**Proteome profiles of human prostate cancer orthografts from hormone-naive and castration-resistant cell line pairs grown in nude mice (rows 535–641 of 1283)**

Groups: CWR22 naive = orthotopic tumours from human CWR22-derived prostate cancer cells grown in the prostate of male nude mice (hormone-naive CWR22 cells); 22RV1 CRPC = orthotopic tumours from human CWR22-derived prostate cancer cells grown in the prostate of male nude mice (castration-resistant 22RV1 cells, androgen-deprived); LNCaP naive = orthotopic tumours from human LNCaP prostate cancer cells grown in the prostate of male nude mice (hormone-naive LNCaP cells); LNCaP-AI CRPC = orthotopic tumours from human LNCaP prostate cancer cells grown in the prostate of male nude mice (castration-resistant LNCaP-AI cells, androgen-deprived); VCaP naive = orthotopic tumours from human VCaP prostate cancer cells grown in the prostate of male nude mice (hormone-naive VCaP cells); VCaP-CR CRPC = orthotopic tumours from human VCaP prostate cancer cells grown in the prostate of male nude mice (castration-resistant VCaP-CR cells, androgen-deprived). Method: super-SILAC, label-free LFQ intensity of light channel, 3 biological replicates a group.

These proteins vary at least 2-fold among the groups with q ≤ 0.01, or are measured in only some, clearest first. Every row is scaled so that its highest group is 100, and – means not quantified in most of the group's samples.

* Bis(monoacylglycero)phosphate synthase CLN5 (CLN5); CWR22 naive = 19, 22RV1 CRPC = 29, LNCaP naive = 100, LNCaP-AI CRPC = 29, VCaP naive = 59, VCaP-CR CRPC = 58
* Tight junction protein ZO-3 (TJP3); CWR22 naive = 27, 22RV1 CRPC = 51, LNCaP naive = 57, LNCaP-AI CRPC = 100, VCaP naive = 38, VCaP-CR CRPC = 15
* Medium-chain specific acyl-CoA dehydrogenase, mitochondrial (ACADM); CWR22 naive = 100, 22RV1 CRPC = 52, LNCaP naive = 43, LNCaP-AI CRPC = 34, VCaP naive = 27, VCaP-CR CRPC = 52
* MICOS complex subunit MIC25 (CHCHD6); CWR22 naive = 100, 22RV1 CRPC = 94, LNCaP naive = 38, LNCaP-AI CRPC = 76, VCaP naive = 27, VCaP-CR CRPC = 21
* Fructose-bisphosphate aldolase C (ALDOC); CWR22 naive = 56, 22RV1 CRPC = 32, LNCaP naive = 62, LNCaP-AI CRPC = 100, VCaP naive = 39, VCaP-CR CRPC = 25
* Protein phosphatase Slingshot homolog 3 (SSH3); CWR22 naive = 100, 22RV1 CRPC = 100, LNCaP naive = 34, LNCaP-AI CRPC = 30, VCaP naive = 73, VCaP-CR CRPC = 87
* Sodium/potassium-transporting ATPase subunit beta-1 (ATP1B1); CWR22 naive = 90, 22RV1 CRPC = 66, LNCaP naive = 19, LNCaP-AI CRPC = 100, VCaP naive = –, VCaP-CR CRPC = 19
* ATP-dependent RNA helicase DHX30 (DHX30); CWR22 naive = 71, 22RV1 CRPC = 100, LNCaP naive = 27, LNCaP-AI CRPC = 20, VCaP naive = 64, VCaP-CR CRPC = 53
* Aspartate--tRNA ligase, mitochondrial (DARS2); CWR22 naive = 83, 22RV1 CRPC = 100, LNCaP naive = 58, LNCaP-AI CRPC = 53, VCaP naive = 32, VCaP-CR CRPC = 33
* 6-phosphogluconolactonase (PGLS); CWR22 naive = 84, 22RV1 CRPC = 100, LNCaP naive = 30, LNCaP-AI CRPC = 26, VCaP naive = 65, VCaP-CR CRPC = 64
* Protein transport protein Sec24D (SEC24D); CWR22 naive = 100, 22RV1 CRPC = 76, LNCaP naive = 63, LNCaP-AI CRPC = 80, VCaP naive = 37, VCaP-CR CRPC = 26
* Dipeptidyl peptidase 1 (CTSC); CWR22 naive = 62, 22RV1 CRPC = 13, LNCaP naive = –, LNCaP-AI CRPC = 100, VCaP naive = –, VCaP-CR CRPC = –
* 45 kDa calcium-binding protein (SDF4); CWR22 naive = 61, 22RV1 CRPC = 92, LNCaP naive = 100, LNCaP-AI CRPC = 88, VCaP naive = 26, VCaP-CR CRPC = 37
* Methylmalonate-semialdehyde/malonate-semialdehyde dehydrogenase [acylating], mitochondrial (ALDH6A1); CWR22 naive = 100, 22RV1 CRPC = 29, LNCaP naive = 57, LNCaP-AI CRPC = 32, VCaP naive = 51, VCaP-CR CRPC = 55
* Soluble calcium-activated nucleotidase 1 (CANT1); CWR22 naive = 48, 22RV1 CRPC = 29, LNCaP naive = 36, LNCaP-AI CRPC = 30, VCaP naive = 100, VCaP-CR CRPC = 79
* Calcyclin-binding protein (CACYBP); CWR22 naive = 35, 22RV1 CRPC = 100, LNCaP naive = 41, LNCaP-AI CRPC = 46, VCaP naive = 27, VCaP-CR CRPC = 21
* Extended synaptotagmin-2 (ESYT2); CWR22 naive = 82, 22RV1 CRPC = 100, LNCaP naive = 35, LNCaP-AI CRPC = 82, VCaP naive = 25, VCaP-CR CRPC = 30
* Electrogenic aspartate/glutamate antiporter SLC25A13, mitochondrial (SLC25A13); CWR22 naive = 93, 22RV1 CRPC = 85, LNCaP naive = 48, LNCaP-AI CRPC = 33, VCaP naive = 100, VCaP-CR CRPC = 75
* Ras GTPase-activating-like protein IQGAP3 (IQGAP3); CWR22 naive = 100, 22RV1 CRPC = –, LNCaP naive = –, LNCaP-AI CRPC = –, VCaP naive = 18, VCaP-CR CRPC = –
* Rho guanine nucleotide exchange factor 1 (ARHGEF1); CWR22 naive = 53, 22RV1 CRPC = 44, LNCaP naive = 46, LNCaP-AI CRPC = 28, VCaP naive = 96, VCaP-CR CRPC = 100
* Adrenodoxin, mitochondrial (FDX1); CWR22 naive = 17, 22RV1 CRPC = 33, LNCaP naive = 31, LNCaP-AI CRPC = 100, VCaP naive = 17, VCaP-CR CRPC = 15
* DDRGK domain-containing protein 1 (DDRGK1); CWR22 naive = 25, 22RV1 CRPC = 100, LNCaP naive = 60, LNCaP-AI CRPC = 55, VCaP naive = 15, VCaP-CR CRPC = 23
* Mitochondrial glutathione transporter SLC25A40 (SLC25A40); CWR22 naive = 99, 22RV1 CRPC = 52, LNCaP naive = 24, LNCaP-AI CRPC = 29, VCaP naive = 100, VCaP-CR CRPC = 38
* Protein SGT1 homolog (SUGT1); CWR22 naive = 100, 22RV1 CRPC = 56, LNCaP naive = 22, LNCaP-AI CRPC = 25, VCaP naive = 57, VCaP-CR CRPC = 55
* Zinc finger protein 467 (ZNF467); CWR22 naive = 12, 22RV1 CRPC = 26, LNCaP naive = –, LNCaP-AI CRPC = 25, VCaP naive = 25, VCaP-CR CRPC = 100
* E3 ubiquitin-protein ligase rififylin (RFFL); CWR22 naive = –, 22RV1 CRPC = 13, LNCaP naive = –, LNCaP-AI CRPC = –, VCaP naive = 39, VCaP-CR CRPC = 100
* Histone acetyltransferase type B catalytic subunit (HAT1); CWR22 naive = 80, 22RV1 CRPC = 75, LNCaP naive = 57, LNCaP-AI CRPC = 100, VCaP naive = 42, VCaP-CR CRPC = 27
* Cytokine receptor-like factor 3 (CRLF3); CWR22 naive = 43, 22RV1 CRPC = 47, LNCaP naive = 22, LNCaP-AI CRPC = 27, VCaP naive = 100, VCaP-CR CRPC = 90
* Protein transport protein Sec24B (SEC24B); CWR22 naive = 100, 22RV1 CRPC = 85, LNCaP naive = 22, LNCaP-AI CRPC = 50, VCaP naive = 59, VCaP-CR CRPC = 71
* Cytochrome c oxidase subunit 5A, mitochondrial (COX5A); CWR22 naive = 65, 22RV1 CRPC = 55, LNCaP naive = 52, LNCaP-AI CRPC = 100, VCaP naive = 20, VCaP-CR CRPC = 22
* CDKN2A-interacting protein (CDKN2AIP); CWR22 naive = 45, 22RV1 CRPC = 25, LNCaP naive = 30, LNCaP-AI CRPC = 23, VCaP naive = 72, VCaP-CR CRPC = 100
* Ferrochelatase, mitochondrial (FECH); CWR22 naive = 86, 22RV1 CRPC = 58, LNCaP naive = 100, LNCaP-AI CRPC = 59, VCaP naive = 34, VCaP-CR CRPC = 29
* Ran-binding protein 6 (RANBP6); CWR22 naive = 48, 22RV1 CRPC = 19, LNCaP naive = 100, LNCaP-AI CRPC = 66, VCaP naive = 47, VCaP-CR CRPC = 42
* H/ACA ribonucleoprotein complex subunit 1 (GAR1); CWR22 naive = 83, 22RV1 CRPC = 70, LNCaP naive = 26, LNCaP-AI CRPC = 31, VCaP naive = 100, VCaP-CR CRPC = 94
* BOS complex subunit NOMO2 (NOMO2/NOMO3/NOMO1); CWR22 naive = 56, 22RV1 CRPC = 70, LNCaP naive = 91, LNCaP-AI CRPC = 100, VCaP naive = 55, VCaP-CR CRPC = 28
* PC4 and SFRS1-interacting protein (PSIP1); CWR22 naive = 33, 22RV1 CRPC = 24, LNCaP naive = 39, LNCaP-AI CRPC = 16, VCaP naive = 77, VCaP-CR CRPC = 100
* AP-2 complex subunit alpha-1 (AP2A1); CWR22 naive = 100, 22RV1 CRPC = 71, LNCaP naive = 78, LNCaP-AI CRPC = 74, VCaP naive = 23, VCaP-CR CRPC = 30
* Serine hydrolase BPHL (BPHL); CWR22 naive = 96, 22RV1 CRPC = 100, LNCaP naive = 94, LNCaP-AI CRPC = 93, VCaP naive = 33, VCaP-CR CRPC = 39
* UDP-glucose:glycoprotein glucosyltransferase 1 (UGGT1); CWR22 naive = 33, 22RV1 CRPC = 47, LNCaP naive = 98, LNCaP-AI CRPC = 100, VCaP naive = 80, VCaP-CR CRPC = 51
* Ribosomal RNA processing protein 1 homolog B (RRP1B); CWR22 naive = 45, 22RV1 CRPC = 32, LNCaP naive = 30, LNCaP-AI CRPC = 25, VCaP naive = 75, VCaP-CR CRPC = 100
* Choline dehydrogenase, mitochondrial (CHDH); CWR22 naive = 100, 22RV1 CRPC = 31, LNCaP naive = 15, LNCaP-AI CRPC = –, VCaP naive = 52, VCaP-CR CRPC = 37
* Phenazine biosynthesis-like domain-containing protein (PBLD); CWR22 naive = 100, 22RV1 CRPC = 38, LNCaP naive = –, LNCaP-AI CRPC = –, VCaP naive = 16, VCaP-CR CRPC = –
* Lipoamide acyltransferase component of branched-chain alpha-keto acid dehydrogenase complex, mitochondrial (DBT); CWR22 naive = 79, 22RV1 CRPC = 36, LNCaP naive = 96, LNCaP-AI CRPC = 100, VCaP naive = 32, VCaP-CR CRPC = 56
* Phytanoyl-CoA dioxygenase, peroxisomal (PHYH); CWR22 naive = 32, 22RV1 CRPC = 65, LNCaP naive = 100, LNCaP-AI CRPC = 67, VCaP naive = –, VCaP-CR CRPC = 19
* Sterol carrier protein 2 (SCP2); CWR22 naive = 62, 22RV1 CRPC = 54, LNCaP naive = 65, LNCaP-AI CRPC = 100, VCaP naive = 28, VCaP-CR CRPC = 29
* Nesprin-2 (SYNE2); CWR22 naive = 19, 22RV1 CRPC = 31, LNCaP naive = 41, LNCaP-AI CRPC = 46, VCaP naive = 100, VCaP-CR CRPC = 75
* Glucose-6-phosphate 1-dehydrogenase (G6PD); CWR22 naive = 13, 22RV1 CRPC = 39, LNCaP naive = 59, LNCaP-AI CRPC = 100, VCaP naive = –, VCaP-CR CRPC = –
* Beta-1,3-galactosyltransferase 6 (B3GALT6); CWR22 naive = 17, 22RV1 CRPC = 34, LNCaP naive = 66, LNCaP-AI CRPC = 100, VCaP naive = –, VCaP-CR CRPC = 54
* CXXC motif containing zinc binding protein (CZIB); CWR22 naive = 42, 22RV1 CRPC = 28, LNCaP naive = 85, LNCaP-AI CRPC = 53, VCaP naive = 75, VCaP-CR CRPC = 100
* Importin-11 (IPO11); CWR22 naive = –, 22RV1 CRPC = 19, LNCaP naive = 24, LNCaP-AI CRPC = 45, VCaP naive = 100, VCaP-CR CRPC = 41
* Carbonyl reductase [NADPH] 1 (CBR1); CWR22 naive = 42, 22RV1 CRPC = 48, LNCaP naive = 27, LNCaP-AI CRPC = 38, VCaP naive = 100, VCaP-CR CRPC = 99
* Histone-lysine N-methyltransferase NSD2 (NSD2); CWR22 naive = 100, 22RV1 CRPC = 67, LNCaP naive = –, LNCaP-AI CRPC = 15, VCaP naive = –, VCaP-CR CRPC = –
* Guanidinoacetate N-methyltransferase (GAMT); CWR22 naive = 42, 22RV1 CRPC = 100, LNCaP naive = 55, LNCaP-AI CRPC = 94, VCaP naive = –, VCaP-CR CRPC = 19
* NudC domain-containing protein 1 (NUDCD1); CWR22 naive = 82, 22RV1 CRPC = 100, LNCaP naive = 25, LNCaP-AI CRPC = 50, VCaP naive = 57, VCaP-CR CRPC = 63
* Proteasome subunit alpha type-7 (PSMA7); CWR22 naive = 21, 22RV1 CRPC = 23, LNCaP naive = 88, LNCaP-AI CRPC = 67, VCaP naive = 69, VCaP-CR CRPC = 100
* Nesprin-3 (SYNE3); CWR22 naive = –, 22RV1 CRPC = 18, LNCaP naive = –, LNCaP-AI CRPC = 100, VCaP naive = –, VCaP-CR CRPC = –
* DNA topoisomerase 2-alpha (TOP2A); CWR22 naive = 32, 22RV1 CRPC = 29, LNCaP naive = 23, LNCaP-AI CRPC = 23, VCaP naive = 100, VCaP-CR CRPC = 43
* Protein NOXP20 (FAM114A1); CWR22 naive = 32, 22RV1 CRPC = 29, LNCaP naive = 50, LNCaP-AI CRPC = 100, VCaP naive = 25, VCaP-CR CRPC = 21
* Serine/threonine-protein phosphatase PGAM5, mitochondrial (PGAM5); CWR22 naive = 99, 22RV1 CRPC = 100, LNCaP naive = 59, LNCaP-AI CRPC = 61, VCaP naive = 35, VCaP-CR CRPC = 31
* Mitochondrial import receptor subunit TOM40 homolog (TOMM40); CWR22 naive = 100, 22RV1 CRPC = 81, LNCaP naive = 24, LNCaP-AI CRPC = 34, VCaP naive = 37, VCaP-CR CRPC = 33
* UDP-glucose 4-epimerase (GALE); CWR22 naive = 96, 22RV1 CRPC = 50, LNCaP naive = 100, LNCaP-AI CRPC = 58, VCaP naive = 26, VCaP-CR CRPC = 26
* Metaxin-3 (MTX3); CWR22 naive = 100, 22RV1 CRPC = 29, LNCaP naive = 35, LNCaP-AI CRPC = 53, VCaP naive = 25, VCaP-CR CRPC = 15
* Protein TFG (TFG); CWR22 naive = 22, 22RV1 CRPC = 78, LNCaP naive = 98, LNCaP-AI CRPC = 100, VCaP naive = 31, VCaP-CR CRPC = 44
* Late secretory pathway protein AVL9 homolog (AVL9); CWR22 naive = 83, 22RV1 CRPC = 100, LNCaP naive = 19, LNCaP-AI CRPC = 24, VCaP naive = 52, VCaP-CR CRPC = 27
* Sister chromatid cohesion protein PDS5 homolog B (PDS5B); CWR22 naive = 27, 22RV1 CRPC = 16, LNCaP naive = 52, LNCaP-AI CRPC = 78, VCaP naive = 81, VCaP-CR CRPC = 100
* BH3-interacting domain death agonist (BID); CWR22 naive = 15, 22RV1 CRPC = 23, LNCaP naive = 80, LNCaP-AI CRPC = 42, VCaP naive = 46, VCaP-CR CRPC = 100
* All-trans-retinol 13,14-reductase (RETSAT); CWR22 naive = 37, 22RV1 CRPC = 30, LNCaP naive = 54, LNCaP-AI CRPC = 100, VCaP naive = 33, VCaP-CR CRPC = 28
* Exportin-4 (XPO4); CWR22 naive = 29, 22RV1 CRPC = 37, LNCaP naive = 34, LNCaP-AI CRPC = 100, VCaP naive = 62, VCaP-CR CRPC = 76
* Elongation factor 1-alpha 2 (EEF1A2); CWR22 naive = 96, 22RV1 CRPC = 100, LNCaP naive = –, LNCaP-AI CRPC = 23, VCaP naive = –, VCaP-CR CRPC = –
* Golgin subfamily A member 4 (GOLGA4); CWR22 naive = 23, 22RV1 CRPC = 36, LNCaP naive = 64, LNCaP-AI CRPC = 52, VCaP naive = 82, VCaP-CR CRPC = 100
* Lysophosphatidylserine lipase ABHD12 (ABHD12); CWR22 naive = 100, 22RV1 CRPC = 43, LNCaP naive = 28, LNCaP-AI CRPC = 45, VCaP naive = 81, VCaP-CR CRPC = 68
* Beta-hexosaminidase subunit alpha (HEXA); CWR22 naive = 23, 22RV1 CRPC = 36, LNCaP naive = 71, LNCaP-AI CRPC = 100, VCaP naive = 58, VCaP-CR CRPC = 57
* Peroxiredoxin-4 (PRDX4); CWR22 naive = 49, 22RV1 CRPC = 58, LNCaP naive = 55, LNCaP-AI CRPC = 100, VCaP naive = 23, VCaP-CR CRPC = 25
* Arpin (ARPIN); CWR22 naive = 42, 22RV1 CRPC = 62, LNCaP naive = 28, LNCaP-AI CRPC = 17, VCaP naive = 87, VCaP-CR CRPC = 100
* Pre-B-cell leukemia transcription factor-interacting protein 1 (PBXIP1); CWR22 naive = 28, 22RV1 CRPC = 29, LNCaP naive = 28, LNCaP-AI CRPC = 20, VCaP naive = 56, VCaP-CR CRPC = 100
* Glutaryl-CoA dehydrogenase, mitochondrial (GCDH); CWR22 naive = 56, 22RV1 CRPC = 32, LNCaP naive = 80, LNCaP-AI CRPC = 100, VCaP naive = 25, VCaP-CR CRPC = 27
* Coiled-coil domain-containing protein 86 (CCDC86); CWR22 naive = 46, 22RV1 CRPC = 45, LNCaP naive = 100, LNCaP-AI CRPC = 80, VCaP naive = 17, VCaP-CR CRPC = 38
* Oxaloacetate tautomerase FAHD2A, mitochondrial (FAHD2A/FAHD2B); CWR22 naive = 68, 22RV1 CRPC = 100, LNCaP naive = 23, LNCaP-AI CRPC = 38, VCaP naive = 51, VCaP-CR CRPC = 71
* 60 kDa heat shock protein, mitochondrial (HSPD1); CWR22 naive = 96, 22RV1 CRPC = 100, LNCaP naive = 57, LNCaP-AI CRPC = 53, VCaP naive = 40, VCaP-CR CRPC = 28
* TP53-binding protein 1 (TP53BP1); CWR22 naive = 36, 22RV1 CRPC = 38, LNCaP naive = 34, LNCaP-AI CRPC = 39, VCaP naive = 61, VCaP-CR CRPC = 100
* Protein FAM98C (FAM98C); CWR22 naive = 33, 22RV1 CRPC = 31, LNCaP naive = 32, LNCaP-AI CRPC = 15, VCaP naive = 55, VCaP-CR CRPC = 100
* Carnitine O-palmitoyltransferase 1, liver isoform (CPT1A); CWR22 naive = 70, 22RV1 CRPC = 32, LNCaP naive = 100, LNCaP-AI CRPC = 79, VCaP naive = 57, VCaP-CR CRPC = 31
* DNA topoisomerase 2-beta (TOP2B); CWR22 naive = 47, 22RV1 CRPC = 23, LNCaP naive = –, LNCaP-AI CRPC = 29, VCaP naive = 100, VCaP-CR CRPC = 83
* Protein phosphatase 1 regulatory subunit 12A (PPP1R12A); CWR22 naive = 29, 22RV1 CRPC = 29, LNCaP naive = 75, LNCaP-AI CRPC = 67, VCaP naive = 55, VCaP-CR CRPC = 100
* Cytoskeleton-associated protein 4 (CKAP4); CWR22 naive = 78, 22RV1 CRPC = 95, LNCaP naive = 77, LNCaP-AI CRPC = 100, VCaP naive = 37, VCaP-CR CRPC = 34
* FACT complex subunit SPT16 (SUPT16H); CWR22 naive = 100, 22RV1 CRPC = 61, LNCaP naive = 17, LNCaP-AI CRPC = 64, VCaP naive = 55, VCaP-CR CRPC = 43
* Inorganic pyrophosphatase 2, mitochondrial (PPA2); CWR22 naive = 92, 22RV1 CRPC = 100, LNCaP naive = 28, LNCaP-AI CRPC = 35, VCaP naive = 67, VCaP-CR CRPC = 80
* Thiosulfate sulfurtransferase (TST); CWR22 naive = 49, 22RV1 CRPC = 52, LNCaP naive = 62, LNCaP-AI CRPC = 100, VCaP naive = 29, VCaP-CR CRPC = 47
* Dipeptidyl peptidase 2 (DPP7); CWR22 naive = 34, 22RV1 CRPC = 47, LNCaP naive = 29, LNCaP-AI CRPC = 47, VCaP naive = 75, VCaP-CR CRPC = 100
* Estradiol 17-beta-dehydrogenase 11 (HSD17B11); CWR22 naive = 59, 22RV1 CRPC = 54, LNCaP naive = 34, LNCaP-AI CRPC = 42, VCaP naive = 100, VCaP-CR CRPC = 28
* TBC1 domain family member 23 (TBC1D23); CWR22 naive = 23, 22RV1 CRPC = 20, LNCaP naive = 59, LNCaP-AI CRPC = 56, VCaP naive = 100, VCaP-CR CRPC = 77
* Beta-2-microglobulin (B2M); CWR22 naive = 84, 22RV1 CRPC = 45, LNCaP naive = 100, LNCaP-AI CRPC = 23, VCaP naive = 39, VCaP-CR CRPC = 51
* Melanophilin (MLPH); CWR22 naive = 72, 22RV1 CRPC = 54, LNCaP naive = 100, LNCaP-AI CRPC = 21, VCaP naive = 68, VCaP-CR CRPC = 89
* Putative protein-lysine deacylase ABHD14B (ABHD14B); CWR22 naive = 100, 22RV1 CRPC = 96, LNCaP naive = 54, LNCaP-AI CRPC = 88, VCaP naive = 29, VCaP-CR CRPC = 97
* Testis-expressed protein 264 (TEX264); CWR22 naive = 100, 22RV1 CRPC = 66, LNCaP naive = 68, LNCaP-AI CRPC = 69, VCaP naive = 41, VCaP-CR CRPC = 30
* Uncharacterized protein C3orf38 (C3orf38); CWR22 naive = –, 22RV1 CRPC = 18, LNCaP naive = 50, LNCaP-AI CRPC = 19, VCaP naive = 58, VCaP-CR CRPC = 100
* Mediator of DNA damage checkpoint protein 1 (MDC1); CWR22 naive = 100, 22RV1 CRPC = 72, LNCaP naive = 38, LNCaP-AI CRPC = 46, VCaP naive = 50, VCaP-CR CRPC = 32
* Non-selective voltage-gated ion channel VDAC1 (VDAC1); CWR22 naive = 70, 22RV1 CRPC = 83, LNCaP naive = 33, LNCaP-AI CRPC = 100, VCaP naive = 30, VCaP-CR CRPC = 27
* Ubiquitin-fold modifier-conjugating enzyme 1 (UFC1); CWR22 naive = 78, 22RV1 CRPC = 100, LNCaP naive = 50, LNCaP-AI CRPC = 18, VCaP naive = 74, VCaP-CR CRPC = 71
* A-kinase anchor protein 9 (AKAP9); CWR22 naive = 58, 22RV1 CRPC = 29, LNCaP naive = 45, LNCaP-AI CRPC = 39, VCaP naive = 100, VCaP-CR CRPC = 86
* Branched-chain-amino-acid aminotransferase, mitochondrial (BCAT2); CWR22 naive = 86, 22RV1 CRPC = 58, LNCaP naive = 31, LNCaP-AI CRPC = 34, VCaP naive = 67, VCaP-CR CRPC = 100
* Tubulin alpha-1C chain (TUBA1C); CWR22 naive = 24, 22RV1 CRPC = 16, LNCaP naive = 69, LNCaP-AI CRPC = 16, VCaP naive = 100, VCaP-CR CRPC = 67
* Rap guanine nucleotide exchange factor 6 (RAPGEF6); CWR22 naive = 19, 22RV1 CRPC = 16, LNCaP naive = –, LNCaP-AI CRPC = –, VCaP naive = 72, VCaP-CR CRPC = 100
* Exportin-5 (XPO5); CWR22 naive = 36, 22RV1 CRPC = 46, LNCaP naive = 21, LNCaP-AI CRPC = 52, VCaP naive = 100, VCaP-CR CRPC = 87
* Metalloreductase STEAP2 (STEAP2); CWR22 naive = 92, 22RV1 CRPC = 24, LNCaP naive = 100, LNCaP-AI CRPC = 76, VCaP naive = 25, VCaP-CR CRPC = 45
* Glutaredoxin-1 (GLRX); CWR22 naive = 30, 22RV1 CRPC = 16, LNCaP naive = 27, LNCaP-AI CRPC = 23, VCaP naive = –, VCaP-CR CRPC = 100
* PRA1 family protein 3 (ARL6IP5); CWR22 naive = 39, 22RV1 CRPC = 20, LNCaP naive = 59, LNCaP-AI CRPC = 100, VCaP naive = 18, VCaP-CR CRPC = 36